# Proteome of liver and quadriceps muscle from diet-induced obese male mice with adult-onset beta-cell inceptor knockout and Cre-negative controls (rows 1–190 of 1145)

Inceptor, the insulin inhibitory receptor, dampens insulin and IGF1 receptor signalling and is expressed in pancreatic beta cells. Here it was deleted in adult beta cells with a tamoxifen-inducible Ins1-driven Cre in male mice kept on a high-fat, high-sucrose diet, with floxed mice lacking Cre as controls. Liver and quadriceps muscle were analysed as insulin-sensitive tissues, so any effect of the knockout on them would be indirect.

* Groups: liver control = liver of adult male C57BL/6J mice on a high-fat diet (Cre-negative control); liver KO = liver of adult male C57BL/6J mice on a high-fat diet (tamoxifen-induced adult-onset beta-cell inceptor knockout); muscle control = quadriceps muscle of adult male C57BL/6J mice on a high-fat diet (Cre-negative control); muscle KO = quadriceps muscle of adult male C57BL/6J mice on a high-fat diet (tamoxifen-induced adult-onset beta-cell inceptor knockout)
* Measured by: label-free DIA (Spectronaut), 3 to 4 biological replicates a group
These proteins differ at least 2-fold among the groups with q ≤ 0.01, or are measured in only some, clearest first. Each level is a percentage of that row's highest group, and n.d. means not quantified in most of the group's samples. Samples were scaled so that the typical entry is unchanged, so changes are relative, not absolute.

* Pvalb, Parvalbumin alpha  liver control = <1, liver KO = <1, muscle control = 87, muscle KO = 100
* Mup20, Major urinary protein 20  liver control = 100, liver KO = 35, muscle control = <1, muscle KO = n.d.
* Ak1, Adenylate kinase isoenzyme 1  liver control = <1, liver KO = <1, muscle control = 83, muscle KO = 100
* Mb, Myoglobin  liver control = <1, liver KO = <1, muscle control = 88, muscle KO = 100
* Myh4, Myosin-4  liver control = <1, liver KO = <1, muscle control = 88, muscle KO = 100
* Tpm3, Tropomyosin alpha-3 chain  liver control = <1, liver KO = <1, muscle control = 76, muscle KO = 100
* Aldoa, Fructose-bisphosphate aldolase A  liver control = <1, liver KO = <1, muscle control = 88, muscle KO = 100
* Tpm2, Isoform of P58774, Tropomyosin beta chain  liver control = <1, liver KO = <1, muscle control = 62, muscle KO = 100
* Atp2a1, Sarcoplasmic/endoplasmic reticulum calcium ATPase 1  liver control = <1, liver KO = <1, muscle control = 59, muscle KO = 100
* Srl, Sarcalumenin  liver control = <1, liver KO = n.d., muscle control = 4, muscle KO = 100
* Eno3, Beta-enolase  liver control = <1, liver KO = <1, muscle control = 100, muscle KO = 60
* Lss, Lanosterol synthase  liver control = 88, liver KO = 100, muscle control = <1, muscle KO = n.d.
* Pfkm, ATP-dependent 6-phosphofructokinase, muscle type  liver control = <1, liver KO = <1, muscle control = 47, muscle KO = 100
* Acyp2, Acylphosphatase-2  liver control = <1, liver KO = <1, muscle control = 100, muscle KO = 97
* Mgst1, Microsomal glutathione S-transferase 1  liver control = 91, liver KO = 100, muscle control = <1, muscle KO = <1
* Akr1b1, Aldo-keto reductase family 1 member B1  liver control = 2, liver KO = 2, muscle control = 98, muscle KO = 100
* Adss1, Adenylosuccinate synthetase isozyme 1  liver control = 1, liver KO = 2, muscle control = 99, muscle KO = 100
* Zfyve19, Abscission/NoCut checkpoint regulator  liver control = <1, liver KO = <1, muscle control = 100, muscle KO = 89
* Actc1, Actin, alpha cardiac muscle 1  liver control = 3, liver KO = 2, muscle control = 83, muscle KO = 100
* Cln5, Bis(monoacylglycero)phosphate synthase CLN5  liver control = <1, liver KO = <1, muscle control = n.d., muscle KO = 100
* Fhl1, Isoform of P97447, Four and a half LIM domains protein 1  liver control = 1, liver KO = 2, muscle control = 83, muscle KO = 100
* Scp2, Sterol carrier protein 2  liver control = 100, liver KO = 99, muscle control = 2, muscle KO = 1
* Fhl3, Four and a half LIM domains protein 3  liver control = <1, liver KO = <1, muscle control = 100, muscle KO = 82
* Aspn, Asporin  liver control = n.d., liver KO = <1, muscle control = 24, muscle KO = 100
* Rps6kc1, Ribosomal protein S6 kinase delta-1  liver control = 100, liver KO = 85, muscle control = <1, muscle KO = n.d.
* Slc25a1, Tricarboxylate transport protein, mitochondrial  liver control = 100, liver KO = 86, muscle control = 2, muscle KO = 2
* Sord, Sorbitol dehydrogenase  liver control = 100, liver KO = 74, muscle control = <1, muscle KO = <1
* Cavin1, Caveolae-associated protein 1  liver control = 2, liver KO = 2, muscle control = 100, muscle KO = 100
* Pdpr, Pyruvate dehydrogenase phosphatase regulatory subunit, mitochondrial  liver control = 1, liver KO = 1, muscle control = 100, muscle KO = 81
* Sult1a1, Isoform of P52840, Sulfotransferase  liver control = 73, liver KO = 100, muscle control = 3, muscle KO = 2
* Aldh3a2, Aldehyde dehydrogenase family 3 member A2  liver control = 62, liver KO = 100, muscle control = 2, muscle KO = 2
* Adh1, Alcohol dehydrogenase 1  liver control = 100, liver KO = 89, muscle control = 2, muscle KO = 2
* Cps1, Carbamoyl-phosphate synthase [ammonia], mitochondrial  liver control = 100, liver KO = 54, muscle control = <1, muscle KO = <1
* Gsta3, Glutathione S-transferase A3  liver control = 100, liver KO = 72, muscle control = 1, muscle KO = <1
* Acat2, Acetyl-CoA acetyltransferase, cytosolic  liver control = 96, liver KO = 100, muscle control = 3, muscle KO = 2
* Dysf, Dysferlin  liver control = 3, liver KO = 3, muscle control = 100, muscle KO = 78
* Gys1, Glycogen [starch] synthase, muscle  liver control = 2, liver KO = <1, muscle control = 100, muscle KO = 70
* Ugdh, UDP-glucose 6-dehydrogenase  liver control = 100, liver KO = 93, muscle control = 3, muscle KO = 4
* Nipsnap2, Isoform of O55126, NIPSNAP domain-containing protein  liver control = 2, liver KO = 2, muscle control = 100, muscle KO = 70
* Ogn, Mimecan  liver control = <1, liver KO = 2, muscle control = 59, muscle KO = 100
* Gmpr, GMP reductase 1  liver control = <1, liver KO = n.d., muscle control = 96, muscle KO = 100
* Acox1, Peroxisomal acyl-coenzyme A oxidase 1  liver control = 58, liver KO = 100, muscle control = 3, muscle KO = 1
* Ehbp1l1, Isoform of Q99MS7, EH domain-binding protein 1-like protein 1  liver control = <1, liver KO = 2, muscle control = 100, muscle KO = 89
* Cavin3, Caveolae-associated protein 3  liver control = 2, liver KO = 2, muscle control = 100, muscle KO = 98
* Ehhadh, Peroxisomal bifunctional enzyme  liver control = 72, liver KO = 100, muscle control = <1, muscle KO = <1
* Tigar, Fructose-2,6-bisphosphatase TIGAR  liver control = 2, liver KO = 3, muscle control = 100, muscle KO = 96
* Ddt, D-dopachrome decarboxylase  liver control = 100, liver KO = 65, muscle control = 2, muscle KO = 3
* Ebp, 3-beta-hydroxysteroid-Delta(8),Delta(7)-isomerase  liver control = 43, liver KO = 100, muscle control = 2, muscle KO = 2
* Sms, Spermine synthase  liver control = <1, liver KO = 1, muscle control = 71, muscle KO = 100
* Aldoc, Fructose-bisphosphate aldolase C  liver control = 3, liver KO = 2, muscle control = 100, muscle KO = 98
* Pygb, Glycogen phosphorylase, brain form  liver control = 2, liver KO = 2, muscle control = 78, muscle KO = 100
* Lmcd1, LIM and cysteine-rich domains protein 1  liver control = n.d., liver KO = <1, muscle control = 100, muscle KO = 81
* Acsf2, Medium-chain acyl-CoA ligase ACSF2, mitochondrial  liver control = 100, liver KO = 94, muscle control = 3, muscle KO = <1
* Cacna2d1, Voltage-dependent calcium channel subunit alpha-2/delta-1  liver control = 1, liver KO = 1, muscle control = 48, muscle KO = 100
* Ttn, Titin  liver control = 3, liver KO = 2, muscle control = 100, muscle KO = 48
* Tpm1, Isoform of P58771, Tpm1 protein  liver control = 1, liver KO = 1, muscle control = 100, muscle KO = 90
* Carnmt1, Carnosine N-methyltransferase  liver control = 1, liver KO = 2, muscle control = 19, muscle KO = 100
* Cat, Catalase  liver control = 96, liver KO = 100, muscle control = 3, muscle KO = 2
* Mapt, Isoform of P10637, Microtubule-associated protein  liver control = 2, liver KO = 2, muscle control = 89, muscle KO = 100
* Nid1, Nidogen-1  liver control = 5, liver KO = 4, muscle control = 100, muscle KO = 97
* Smyd2, N-lysine methyltransferase SMYD2  liver control = 7, liver KO = 3, muscle control = 99, muscle KO = 100
* Bin1, Myc box-dependent-interacting protein 1  liver control = 1, liver KO = 2, muscle control = 54, muscle KO = 100
* Srgap3, SLIT-ROBO Rho GTPase-activating protein 3  liver control = <1, liver KO = n.d., muscle control = 100, muscle KO = 2
* Des, Desmin  liver control = 1, liver KO = 1, muscle control = 50, muscle KO = 100
* Gk, Glycerol kinase  liver control = 71, liver KO = 100, muscle control = <1, muscle KO = 1
* Gyg1, Glycogenin-1  liver control = 3, liver KO = 3, muscle control = 100, muscle KO = 72
* Setd7, Histone-lysine N-methyltransferase SETD7  liver control = 2, liver KO = 2, muscle control = 100, muscle KO = 74
* Phka1, Phosphorylase b kinase regulatory subunit alpha, skeletal muscle isoform  liver control = 3, liver KO = 2, muscle control = 86, muscle KO = 100
* Fundc2, FUN14 domain-containing protein 2  liver control = <1, liver KO = 1, muscle control = 97, muscle KO = 100
* Bcat2, Branched-chain-amino-acid aminotransferase, mitochondrial  liver control = <1, liver KO = <1, muscle control = 100, muscle KO = 87
* Pkm, Pyruvate kinase PKM  liver control = <1, liver KO = <1, muscle control = 41, muscle KO = 100
* Cav1, Caveolin-1  liver control = n.d., liver KO = 1, muscle control = 100, muscle KO = 72
* Ryr2, Ryanodine receptor 2  liver control = n.d., liver KO = <1, muscle control = 23, muscle KO = 100
* Itga7, Isoform of Q61738, Integrin_alpha2 domain-containing protein  liver control = 6, liver KO = 2, muscle control = 61, muscle KO = 100
* Sypl1, Synaptophysin-like protein 1  liver control = 3, liver KO = 6, muscle control = 94, muscle KO = 100
* Lamc1, Isoform of P02468, Laminin subunit gamma-1  liver control = 4, liver KO = 4, muscle control = 100, muscle KO = 100
* Ehd2, EH domain-containing protein 2  liver control = 7, liver KO = 4, muscle control = 80, muscle KO = 100
* Lrrc20, Leucine-rich repeat-containing protein 20  liver control = 11, liver KO = 1, muscle control = 96, muscle KO = 100
* Pdia5, Protein disulfide-isomerase A5  liver control = 53, liver KO = 100, muscle control = 1, muscle KO = 2
* Papss2, Bifunctional 3'-phosphoadenosine 5'-phosphosulfate synthase 2  liver control = 91, liver KO = 100, muscle control = 3, muscle KO = 1
* Plin4, Isoform of O88492, Perilipin-4  liver control = 2, liver KO = 7, muscle control = 100, muscle KO = 94
* Idi1, Isopentenyl-diphosphate Delta-isomerase 1  liver control = 80, liver KO = 100, muscle control = 1, muscle KO = 3
* Actn2, Alpha-actinin-2  liver control = <1, liver KO = <1, muscle control = 44, muscle KO = 100
* Myh2, Myosin-2  liver control = n.d., liver KO = <1, muscle control = 8, muscle KO = 100
* Ppp1r12c, Protein phosphatase 1 regulatory subunit 12C  liver control = 4, liver KO = 3, muscle control = 100, muscle KO = 94
* Lgals1, Galectin-1  liver control = 3, liver KO = 6, muscle control = 76, muscle KO = 100
* Col1a1, Collagen alpha-1(I) chain  liver control = 1, liver KO = <1, muscle control = 56, muscle KO = 100
* Aldh2, Aldehyde dehydrogenase, mitochondrial  liver control = 100, liver KO = 85, muscle control = 5, muscle KO = 5
* Aldh1l1, Cytosolic 10-formyltetrahydrofolate dehydrogenase  liver control = 88, liver KO = 100, muscle control = 1, muscle KO = <1
* Rpl3, Large ribosomal subunit protein uL3  liver control = 44, liver KO = 100, muscle control = 5, muscle KO = 5
* Selenbp2, Isoform of Q63836, Selenium-binding protein 2  liver control = 100, liver KO = 44, muscle control = 3, muscle KO = 3
* Eml1, Echinoderm microtubule-associated protein-like 1  liver control = 4, liver KO = 4, muscle control = 100, muscle KO = 93
* Gcdh, Glutaryl-CoA dehydrogenase, mitochondrial  liver control = 97, liver KO = 100, muscle control = 6, muscle KO = 5
* N4bp1, NEDD4-binding protein 1  liver control = n.d., liver KO = <1, muscle control = 33, muscle KO = 100
* Serpinb6, Serpin B6  liver control = 5, liver KO = 5, muscle control = 100, muscle KO = 85
* Fasn, Fatty acid synthase  liver control = 81, liver KO = 100, muscle control = 3, muscle KO = 2
* Col12a1, Collagen alpha-1(XII) chain  liver control = n.d., liver KO = <1, muscle control = 54, muscle KO = 100
* Idh3a, Isocitrate dehydrogenase [NAD] subunit alpha, mitochondrial  liver control = 7, liver KO = 6, muscle control = 85, muscle KO = 100
* Hk2, Hexokinase-2  liver control = n.d., liver KO = <1, muscle control = 100, muscle KO = 89
* Hsd17b4, Peroxisomal multifunctional enzyme type 2  liver control = 100, liver KO = 64, muscle control = 4, muscle KO = 5
* Lum, Lumican  liver control = 7, liver KO = 6, muscle control = 56, muscle KO = 100
* 4931406C07Rik, Ester hydrolase C11orf54 homolog  liver control = 88, liver KO = 100, muscle control = 8, muscle KO = 5
* Gpi, Glucose-6-phosphate isomerase  liver control = 7, liver KO = 8, muscle control = 82, muscle KO = 100
* Gstz1, Isoform of Q9WVL0, Maleylacetoacetate isomerase  liver control = 91, liver KO = 100, muscle control = 3, muscle KO = 3
* Tacc2, Isoform of Q9JJG0, TACC_C domain-containing protein  liver control = 6, liver KO = 4, muscle control = 71, muscle KO = 100
* Itih5, Inter-alpha-trypsin inhibitor heavy chain H5  liver control = 2, liver KO = 3, muscle control = 100, muscle KO = 62
* Gstt3, Glutathione S-transferase theta-3  liver control = 54, liver KO = 100, muscle control = 4, muscle KO = 5
* Cobl, Protein cordon-bleu  liver control = 4, liver KO = 3, muscle control = 62, muscle KO = 100
* Sfxn1, Sideroflexin-1  liver control = 100, liver KO = 97, muscle control = <1, muscle KO = 2
* Fah, Fumarylacetoacetase  liver control = 100, liver KO = 86, muscle control = 1, muscle KO = <1
* Lamb1, Laminin subunit beta-1  liver control = 2, liver KO = 3, muscle control = 100, muscle KO = 48
* Flnc, Filamin-C  liver control = 9, liver KO = 2, muscle control = 89, muscle KO = 100
* Phkb, Phosphorylase b kinase regulatory subunit beta  liver control = 3, liver KO = 4, muscle control = 100, muscle KO = 99
* Col15a1, Collagen alpha-1(XV) chain  liver control = n.d., liver KO = 2, muscle control = 100, muscle KO = 71
* Acad11, Acyl-CoA dehydrogenase family member 11  liver control = 84, liver KO = 100, muscle control = 6, muscle KO = 3
* Abhd14b, Isoform of Q8VCR7, AB hydrolase-1 domain-containing protein  liver control = 98, liver KO = 100, muscle control = 4, muscle KO = 3
* Dmd, Dystrophin  liver control = 6, liver KO = 7, muscle control = 100, muscle KO = 88
* Hsd17b12, Very-long-chain 3-oxoacyl-CoA reductase  liver control = 68, liver KO = 100, muscle control = 4, muscle KO = 2
* Aldh1a1, Aldehyde dehydrogenase 1A1  liver control = 95, liver KO = 100, muscle control = 6, muscle KO = 6
* Idh3g, Isocitrate dehydrogenase [NAD] subunit gamma 1, mitochondrial  liver control = 10, liver KO = 8, muscle control = 93, muscle KO = 100
* Fbn1, Fibrillin-1  liver control = 3, liver KO = 2, muscle control = 100, muscle KO = 55
* Por, NADPH--cytochrome P450 reductase  liver control = 98, liver KO = 100, muscle control = 9, muscle KO = 9
* Bzw2, eIF5-mimic protein 1  liver control = 3, liver KO = 4, muscle control = 76, muscle KO = 100
* Cdh13, Cadherin-13  liver control = 5, liver KO = 6, muscle control = 100, muscle KO = 80
* Fabp4, Fatty acid-binding protein, adipocyte  liver control = 2, liver KO = 5, muscle control = 100, muscle KO = 98
* Tpi1, Triosephosphate isomerase  liver control = 9, liver KO = 9, muscle control = 100, muscle KO = 100
* Slc27a1, Long-chain fatty acid transport protein 1  liver control = 3, liver KO = 4, muscle control = 100, muscle KO = 80
* Idh1, Isocitrate dehydrogenase [NADP] cytoplasmic  liver control = 100, liver KO = 98, muscle control = 8, muscle KO = 7
* Plec, Plectin  liver control = 6, liver KO = 6, muscle control = 69, muscle KO = 100
* Hacd2, Very-long-chain (3R)-3-hydroxyacyl-CoA dehydratase 2  liver control = 37, liver KO = 100, muscle control = 5, muscle KO = 3
* Cpm, Carboxypeptidase M  liver control = n.d., liver KO = n.d., muscle control = <1, muscle KO = 100
* Msrb3, Methionine-R-sulfoxide reductase B3, mitochondrial  liver control = 4, liver KO = 3, muscle control = 68, muscle KO = 100
* Reep6, Receptor expression-enhancing protein 6  liver control = 98, liver KO = 100, muscle control = <1, muscle KO = n.d.
* Gpx1, Glutathione peroxidase 1  liver control = 100, liver KO = 60, muscle control = 3, muscle KO = 3
* Camk2b, Calcium/calmodulin-dependent protein kinase type II subunit beta  liver control = 3, liver KO = <1, muscle control = 100, muscle KO = 36
* Map3k20, Mitogen-activated protein kinase kinase kinase 20  liver control = 5, liver KO = 7, muscle control = 100, muscle KO = 77
* Pon1, Serum paraoxonase/arylesterase 1  liver control = 63, liver KO = 100, muscle control = 7, muscle KO = 5
* Col1a2, Collagen alpha-2(I) chain  liver control = 5, liver KO = 2, muscle control = 68, muscle KO = 100
* Dcn, Decorin  liver control = 2, liver KO = 2, muscle control = 44, muscle KO = 100
* Capza2, F-actin-capping protein subunit alpha-2  liver control = 7, liver KO = 7, muscle control = 83, muscle KO = 100
* Macrod1, ADP-ribose glycohydrolase MACROD1  liver control = 5, liver KO = 7, muscle control = 100, muscle KO = 75
* Ahcy, Adenosylhomocysteinase  liver control = 98, liver KO = 100, muscle control = 8, muscle KO = 9
* Nt5dc3, 5'-nucleotidase domain-containing protein 3  liver control = 4, liver KO = 2, muscle control = 45, muscle KO = 100
* Casq1, Calsequestrin-1  liver control = n.d., liver KO = 1, muscle control = 43, muscle KO = 100
* Acaa1a, 3-ketoacyl-CoA thiolase A, peroxisomal  liver control = 11, liver KO = 100, muscle control = 2, muscle KO = 1
* Bcar1, Breast cancer anti-estrogen resistance protein 1  liver control = 3, liver KO = 3, muscle control = 85, muscle KO = 100
* Aamdc, Mth938 domain-containing protein  liver control = 4, liver KO = 5, muscle control = 65, muscle KO = 100
* Cyb5a, Cytochrome b5  liver control = 68, liver KO = 100, muscle control = 6, muscle KO = 3
* Asl, Argininosuccinate lyase  liver control = 100, liver KO = 74, muscle control = 3, muscle KO = 2
* Ppp1r12b, Protein phosphatase 1 regulatory subunit 12B  liver control = 5, liver KO = 4, muscle control = 83, muscle KO = 100
* Smim11, Small integral membrane protein 11  liver control = 7, liver KO = 12, muscle control = 100, muscle KO = 88
* Dcun1d2, DCN1-like protein 2  liver control = 5, liver KO = 6, muscle control = 100, muscle KO = 66
* Prelp, Prolargin  liver control = 5, liver KO = 5, muscle control = 40, muscle KO = 100
* Pgam2, Phosphoglycerate mutase 2  liver control = 3, liver KO = 3, muscle control = 65, muscle KO = 100
* Pdlim5, PDZ and LIM domain protein 5  liver control = 4, liver KO = 4, muscle control = 92, muscle KO = 100
* Ldhb, L-lactate dehydrogenase B chain  liver control = 6, liver KO = 6, muscle control = 91, muscle KO = 100
* Dhrs1, Dehydrogenase/reductase SDR family member 1  liver control = 77, liver KO = 100, muscle control = 8, muscle KO = 5
* Cyb5r3, NADH-cytochrome b5 reductase 3  liver control = 82, liver KO = 100, muscle control = 10, muscle KO = 10
* Clip1, Isoform of Q922J3, CAP-Gly domain-containing linker protein 1  liver control = 8, liver KO = 8, muscle control = 100, muscle KO = 87
* Wfs1, Wolframin  liver control = 10, liver KO = 3, muscle control = 94, muscle KO = 100
* Aco1, Cytoplasmic aconitate hydratase  liver control = 100, liver KO = 93, muscle control = 9, muscle KO = 8
* Cox6a1, Cytochrome c oxidase subunit 6A1, mitochondrial  liver control = 100, liver KO = 57, muscle control = 3, muscle KO = 3
* Tst, Thiosulfate sulfurtransferase  liver control = 87, liver KO = 100, muscle control = 5, muscle KO = 12
* Mpdu1, Mannose-P-dolichol utilization defect 1 protein  liver control = 59, liver KO = 100, muscle control = 10, muscle KO = 6
* Col5a1, Collagen alpha-1(V) chain  liver control = 2, liver KO = <1, muscle control = 68, muscle KO = 100
* Phka2, Phosphorylase b kinase regulatory subunit alpha, liver isoform  liver control = 7, liver KO = 10, muscle control = 83, muscle KO = 100
* Lyplal1, Lysophospholipase-like protein 1  liver control = 58, liver KO = 100, muscle control = 8, muscle KO = 7
* Prkacb, cAMP-dependent protein kinase catalytic subunit beta  liver control = 9, liver KO = 9, muscle control = 90, muscle KO = 100
* Idh3b, Isocitrate dehydrogenase  liver control = 8, liver KO = 9, muscle control = 100, muscle KO = 92
* Sptbn2, Spectrin beta chain  liver control = 9, liver KO = 6, muscle control = 56, muscle KO = 100
* Capn1, Calpain-1 catalytic subunit  liver control = 10, liver KO = 9, muscle control = 81, muscle KO = 100
* Akr1b8, Aldose reductase-related protein 2  liver control = 5, liver KO = 8, muscle control = 100, muscle KO = 45
* Dtna, Dystrobrevin alpha  liver control = n.d., liver KO = 2, muscle control = 100, muscle KO = 93
* Cfl2, Cofilin-2  liver control = 8, liver KO = 6, muscle control = 94, muscle KO = 100
* Blvrb, Flavin reductase (NADPH)  liver control = 92, liver KO = 100, muscle control = 12, muscle KO = 9
* H2-K1, H-2 class I histocompatibility antigen, K-B alpha chain  liver control = 2, liver KO = 5, muscle control = n.d., muscle KO = 100
* Homer1, Homer protein homolog 1  liver control = 7, liver KO = 8, muscle control = 100, muscle KO = 87
* Lama2, Laminin subunit alpha-2  liver control = 5, liver KO = 3, muscle control = 100, muscle KO = 96
* Pcmt1, Protein-L-isoaspartate(D-aspartate) O-methyltransferase  liver control = 13, liver KO = 11, muscle control = 100, muscle KO = 87
* Pcbd1, Pterin-4-alpha-carbinolamine dehydratase  liver control = 65, liver KO = 100, muscle control = 2, muscle KO = n.d.
* Pdcd4, Programmed cell death protein 4  liver control = 37, liver KO = 100, muscle control = 5, muscle KO = 5
* Pdia4, Protein disulfide-isomerase A4  liver control = 100, liver KO = 99, muscle control = 16, muscle KO = 11
* Mpi, Mannose-6-phosphate isomerase  liver control = 11, liver KO = 10, muscle control = 87, muscle KO = 100
* Tbc1d1, TBC1 domain family member 1  liver control = 4, liver KO = 4, muscle control = 100, muscle KO = 75
* Hspb1, Heat shock protein beta-1  liver control = 6, liver KO = 3, muscle control = 81, muscle KO = 100
* Cyp2d22, Cytochrome P450 CYP2D22  liver control = 92, liver KO = 100, muscle control = 5, muscle KO = 4
* Ces1d, Carboxylesterase 1D  liver control = 88, liver KO = 100, muscle control = 11, muscle KO = 15
* Eef1a2, Elongation factor 1-alpha 2  liver control = 4, liver KO = 5, muscle control = 76, muscle KO = 100
* Arsa, Arylsulfatase A  liver control = 100, liver KO = 55, muscle control = 3, muscle KO = 3
* Prkar1b, cAMP-dependent protein kinase type I-beta regulatory subunit  liver control = 7, liver KO = 7, muscle control = 99, muscle KO = 100

Muscle rows feature fast-twitch muscle proteins such as myosin-4, parvalbumin, SERCA1 and tropomyosins, together with the glycolytic enzymes aldolase A and muscle phosphofructokinase. Liver rows include cholesterol and lipid enzymes such as lanosterol synthase, sterol carrier protein 2 and Mgst1, as well as the male-biased liver-secreted Mup20. Because the gene is deleted only in beta cells, genotype differences in these tissues are expected to be small.